## Fecal metabolites of tumor-bearing female C57BL/6J mice fed grain-based chow or purified diets of differing fiber content (HILIC, positive mode)

Female C57BL/6J mice carrying subcutaneous B16-OVA melanoma tumors were fed either grain-based chow or purified diets with low or high cellulose, an insoluble fiber, and 0, 1.9 or 8% inulin, a soluble fiber that gut bacteria ferment. The mice received anti-PD-1 checkpoint antibody, or an isotype control antibody in one chow group, and feces were collected the morning after the sixth dose. Grain-based chow is made from unrefined plant and animal ingredients, while purified diets use refined components, so the two diet types differ in much more than fiber, including plant secondary metabolites. Contrary to earlier reports that fiber enhances checkpoint blockade, the study found no consistent effect of fiber on anti-PD-1 efficacy, and diet type shaped the metabolome far more than fiber content.

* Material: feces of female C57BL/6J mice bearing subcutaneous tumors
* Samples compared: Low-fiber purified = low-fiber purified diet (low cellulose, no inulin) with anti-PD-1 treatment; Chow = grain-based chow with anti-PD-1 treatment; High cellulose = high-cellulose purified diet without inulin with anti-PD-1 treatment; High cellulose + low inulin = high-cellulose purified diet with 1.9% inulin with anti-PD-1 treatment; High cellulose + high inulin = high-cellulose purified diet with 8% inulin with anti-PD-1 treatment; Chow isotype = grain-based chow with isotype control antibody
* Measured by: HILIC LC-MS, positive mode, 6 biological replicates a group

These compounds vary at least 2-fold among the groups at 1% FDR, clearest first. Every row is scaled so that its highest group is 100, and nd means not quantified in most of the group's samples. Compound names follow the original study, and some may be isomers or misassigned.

| molecule | Low-fiber purified | Chow | High cellulose | High cellulose + low inulin | High cellulose + high inulin | Chow isotype |
| --- | --- | --- | --- | --- | --- | --- |
| Gln-Ala | 1 | 84 | <1 | <1 | <1 | 100 |
| 5-Methylcytidine | 5 | 68 | 1 | 2 | 1 | 100 |
| Glutaminyl-Glutamic acid | 3 | 95 | 2 | 1 | 1 | 100 |
| CAR 3:1 | 1 | 61 | <1 | <1 | 1 | 100 |
| Homostachydrine | <1 | 100 | <1 | <1 | <1 | 77 |
| 1-Methyladenosine | 6 | 77 | 1 | 3 | 3 | 100 |
| Val-Tyr | 4 | 52 | 1 | 1 | 2 | 100 |
| CAR 14:0 | 3 | 100 | 2 | 2 | 3 | 78 |
| PE P-16:0/20:4 | 30 | <1 | 52 | 100 | 31 | 1 |
| Sphingosine | 100 | 2 | 8 | 41 | 8 | 2 |
| N-Palmitoyltyrosine | 2 | 100 | 2 | 2 | 5 | 65 |
| Oleamide | 100 | 3 | 8 | 41 | 9 | 2 |
| PC 20:4_18:0 | 74 | <1 | 29 | 100 | 8 | <1 |
| LPE 18:2 | 3 | 78 | 4 | 3 | 4 | 100 |
| 3-Methoxytyramine | 8 | 79 | 4 | 3 | 4 | 100 |
| 4-Hydroxyisoleucine | 11 | 86 | 2 | 7 | 7 | 100 |
| Phenylalanine | 7 | 71 | 2 | 5 | 6 | 100 |
| CAR 5:1 | 8 | 81 | 7 | 6 | 7 | 100 |
| Sphinganine | 100 | 4 | 11 | 37 | 24 | 4 |
| PE 20:4_18:0 | 27 | <1 | 48 | 100 | 23 | 1 |
| Dihydroceramide C2 | 100 | 5 | 10 | 32 | 14 | 3 |
| PG 16:0_18:0 | 19 | <1 | 39 | 100 | 21 | 1 |
| Sphingosine 20:1;O2 | 100 | 3 | 25 | 65 | 20 | 4 |
| Histidine | 13 | 78 | 3 | 4 | 2 | 100 |
| N-Acetylhistamine | 15 | 76 | 7 | 7 | 9 | 100 |
| Glycyl-tyrosine | 17 | 76 | 8 | 11 | 10 | 100 |
| Oleoyl ethyl amide | 100 | 4 | 26 | 62 | 20 | 4 |
| Diaminopimelic acid | 17 | 100 | 7 | 13 | 14 | 98 |
| CAR 3:0 | 11 | 49 | 6 | 8 | 5 | 100 |
| Glycylproline | 27 | 95 | 8 | 13 | 11 | 100 |
| Oleoylethanolamide | 17 | 100 | 5 | 5 | 6 | 79 |
| N5-Iminoethylornithine | 8 | 67 | 11 | 10 | 3 | 100 |
| DG 36:4 | 10 | 100 | 10 | 9 | 10 | 95 |
| LPC 22:6 | 3 | 93 | 21 | 10 | 12 | 100 |
| Formylglutathione | 12 | 5 | 2 | 32 | 100 | 6 |
| PC 16:0/22:6 | 100 | 4 | 20 | 86 | 12 | 5 |
| Glutamyl-Alanine | 15 | 79 | 5 | 15 | 49 | 100 |
| Leucyl-Leucine | 49 | 100 | 4 | 7 | 10 | 50 |
| 8-Amino-7-oxononanoic acid | 3 | 55 | 5 | 8 | 5 | 100 |
| Pivaloylacetonitrile | 12 | 51 | 5 | 11 | 18 | 100 |
| Phosphorylcholine | 10 | 18 | 4 | 27 | 100 | 9 |
| Stearamide | 9 | 31 | 8 | 45 | 100 | 29 |
| Palmitamide | 10 | 13 | 8 | 31 | 100 | 14 |
| N-Acetylvaline | 6 | 4 | 3 | 20 | 100 | 4 |
| Netilmicin | 30 | 82 | 13 | 16 | 16 | 100 |
| LPC 18:1 | 7 | 77 | 14 | 10 | 10 | 100 |
| Trimethyllysine | 18 | 68 | 7 | 17 | 41 | 100 |
| 5-(Benzyloxy)-2-sulfanylphenol | 16 | 10 | 6 | 30 | 100 | 11 |
| PC 28:0 | 24 | 5 | 14 | 75 | 100 | 5 |
| DG 36:5 | 12 | 100 | 13 | 13 | 14 | 91 |
| Aspartylphenylalanine | 33 | 100 | 16 | 26 | 19 | 98 |
| 3-Ketosphingosine | 100 | 19 | 10 | 38 | 12 | 14 |
| Indole-3-acetamide | 60 | 11 | 71 | 64 | 100 | 10 |
| Glycerophosphocholine | 15 | 20 | 6 | 29 | 100 | 13 |
| Glycolithocholic acid | 45 | 8 | 100 | 75 | 40 | 7 |
| SM 18:1;O2/16:0 | 57 | 9 | 100 | 83 | 37 | 5 |
| N-Acetyllysine | 36 | 40 | 10 | 52 | 100 | 21 |
| Saccharopine | 24 | 96 | 11 | 16 | 19 | 100 |
| Retinal | 23 | 100 | 14 | 18 | 20 | 97 |
| CAR 12:0 | 8 | 100 | 6 | 13 | 5 | 97 |
| CAR 17:0 | 100 | 4 | 12 | 17 | 12 | 6 |
| Palmitoyl serinol | 100 | 11 | 14 | 30 | 23 | 9 |
| PC 18:2_15:0 | 49 | 6 | 71 | 100 | 43 | 6 |
| CAR 18:1;OH | 9 | 100 | 4 | 5 | 4 | 88 |
| Canrenone | 36 | 94 | 25 | 27 | 20 | 100 |
| CAR 10:2 | 10 | 100 | 31 | 29 | 35 | 69 |
| PE 16:0_18:1 | 98 | 8 | 45 | 100 | 41 | 6 |
| PC 16:0/16:1 | 26 | 8 | 100 | 54 | 33 | 9 |
| Galaxolide | 19 | 100 | 16 | 18 | 16 | 86 |
| Leucyl-Valine | 100 | 5 | 23 | 29 | 43 | 7 |
| alpha-Curcumene | 28 | 92 | 23 | 28 | 24 | 100 |
| DG 34:4 | 100 | 16 | 44 | 64 | 76 | 13 |
| CAR 18:0 | 100 | 10 | 51 | 43 | 33 | 13 |
| Hippuric acid | 25 | 88 | 22 | 20 | 33 | 100 |
| CAR 14:0;O | 28 | 100 | 15 | 23 | 20 | 90 |
| 15-deoxy-delta-12,14-PGJ2 | 48 | 93 | 27 | 33 | 26 | 100 |
| Cer 18:1;O2/18:0 | 100 | 16 | 52 | 78 | 56 | 11 |
| CAR 11:0;Me2 | 78 | 100 | 18 | 23 | 17 | 87 |
| CMP | 10 | 100 | 9 | 24 | 82 | 54 |
| Ser-Leu | 100 | 7 | 10 | 12 | 11 | 7 |
| PE P-19:1/18:0 | 44 | 12 | 100 | 73 | 45 | 9 |
| Coscinalactone | 31 | 100 | 21 | 28 | 22 | 100 |
| Trimethylhistidine | 67 | 100 | 22 | 23 | 23 | 96 |
| Homomethionine | 33 | 42 | 9 | 21 | 100 | 39 |
| Pipecolic acid | 27 | 95 | 19 | 15 | 18 | 100 |
| CAR 12:1 | 9 | 100 | 6 | 14 | 8 | 50 |
| PC 30:1 | 64 | 12 | 14 | 100 | 71 | 7 |
| Carnitine | 23 | 100 | 43 | 20 | 20 | 49 |
| Metalaxyl | 23 | 87 | 22 | 36 | 35 | 100 |
| 2-Aminooctanoic acid | 100 | 44 | 23 | 30 | 37 | 51 |
| LPC 20:3 | 28 | 27 | 100 | 84 | 93 | 24 |
| Calcitriol | 34 | 100 | 29 | 40 | 28 | 90 |
| CAR 16:0 | 100 | 11 | 37 | 34 | 39 | 18 |
| Cer 18:1;O2/16:0 | 58 | 23 | 100 | 80 | 49 | 21 |
| Imidazoleacetic acid | 12 | 100 | 34 | 19 | 16 | 60 |
| Metronidazole | 58 | 100 | 19 | 32 | 34 | 100 |
| CAR 16:1;O | 26 | 93 | 18 | 22 | 22 | 100 |
| Dulcin | 100 | 23 | 71 | 47 | 37 | 20 |
| N-Oleoyl glycine | 15 | 100 | 18 | 15 | 17 | 36 |
| Militarinone A | 39 | 23 | 69 | 50 | 100 | 19 |
| Dimethylarginine | 100 | 100 | 25 | 30 | 36 | 73 |
| N-Ethylserine | 24 | 72 | 37 | 33 | 31 | 100 |
| Xanthurenic acid | 53 | 100 | 69 | 33 | 13 | 82 |
| Cer 18:0;O2/16:0 | 50 | 27 | 100 | 92 | 98 | 19 |
| LPE 18:1 | 32 | 79 | 33 | 21 | 27 | 100 |
| CAR DC4:0 | 92 | 99 | 53 | 61 | 20 | 100 |
| Lactose | 100 | 19 | 14 | 20 | 14 | 22 |
| LPE 22:6 | 61 | 97 | 22 | 35 | 61 | 100 |
| NAD+ | 45 | 80 | 19 | 65 | 100 | 65 |
| 13-epi-12-oxo-Phytodienoic acid | 20 | 100 | 24 | 21 | 18 | 84 |
| Arborinine | 42 | 77 | 19 | 44 | 100 | 63 |
| Formiminoglutamic acid | 49 | 28 | 64 | 93 | 100 | 24 |
| Nicotinamide | 88 | 29 | 57 | 100 | 63 | 25 |
| LPC 20:4 | 27 | 18 | 100 | 30 | 52 | 28 |
| CAR 18:1 | 100 | 18 | 22 | 27 | 26 | 23 |
| 15beta-Hydroxydesogestrel | 32 | 100 | 33 | 35 | 26 | 84 |
| Glaucasterol | 100 | 31 | 33 | 45 | 41 | 36 |
| 4-Guanidinobutanoic acid | 52 | 100 | 31 | 22 | 35 | 65 |
| Leu-Thr | 100 | 28 | 46 | 42 | 64 | 24 |
| LPC 22:1 | 39 | 34 | 100 | 54 | 26 | 36 |
| 13-OxoODE | 24 | 100 | 34 | 32 | 25 | 82 |
| Methylimidazoleacetic acid | 100 | 30 | 28 | 16 | 72 | 37 |
| N-Acetylarginine | 49 | 46 | 29 | 86 | 100 | 30 |
| DG 38:5 | 31 | 64 | 22 | 52 | 33 | 100 |
| CAR 4:0 | 19 | 100 | 33 | 25 | 43 | 73 |
| Leu-Ala | 40 | 97 | 39 | 46 | 76 | 100 |
| Methionine sulfoxide | 74 | 87 | 33 | 46 | 100 | 98 |
| PC 18:1/18:2 | 100 | 20 | 82 | 88 | 33 | 27 |
| LPC 18:0 | 39 | 30 | 100 | 50 | 54 | 43 |
| LPC 14:0 | 35 | 69 | 100 | 83 | 93 | 86 |
| Val-Val | 54 | 46 | 100 | 57 | 90 | 29 |
| 2-Phenylbutyric acid | 100 | 45 | 57 | 79 | 59 | 45 |
| LPC 20:1 | 36 | 60 | 100 | 38 | 30 | 69 |
| LPC O-18:0 | 28 | 66 | 100 | 44 | 29 | 91 |
| Pro-Val | 100 | 41 | 35 | 35 | 42 | 71 |
| LPC 20:0 | 30 | 50 | 100 | 51 | 30 | 42 |
| LPE O-16:1 | 43 | 34 | 100 | 69 | 71 | 43 |
| LPC 22:0 | 60 | 56 | 100 | 76 | 36 | 63 |
| LPC 24:0 | 46 | 58 | 100 | 71 | 32 | 43 |
| LPC 16:0 | 45 | 82 | 100 | 60 | 85 | 86 |

Dipeptides such as Gln-Ala, glutaminyl-glutamic acid and Val-Tyr, modified nucleosides (5-methylcytidine, 1-methyladenosine) and short-chain acylcarnitines are high in both chow groups and near the lowest level on every purified diet, whatever the antibody treatment. Homostachydrine, a plant-derived betaine, follows the same pattern, consistent with grain ingredients in chow. These chow-specific contrasts, not matched by adding fiber, point to diet type as a whole rather than fiber alone. Among the purified diets, sphingoid bases and oleamide are highest on the low-fiber diet, while arachidonoyl phospholipids peak on the high-cellulose diet with low inulin.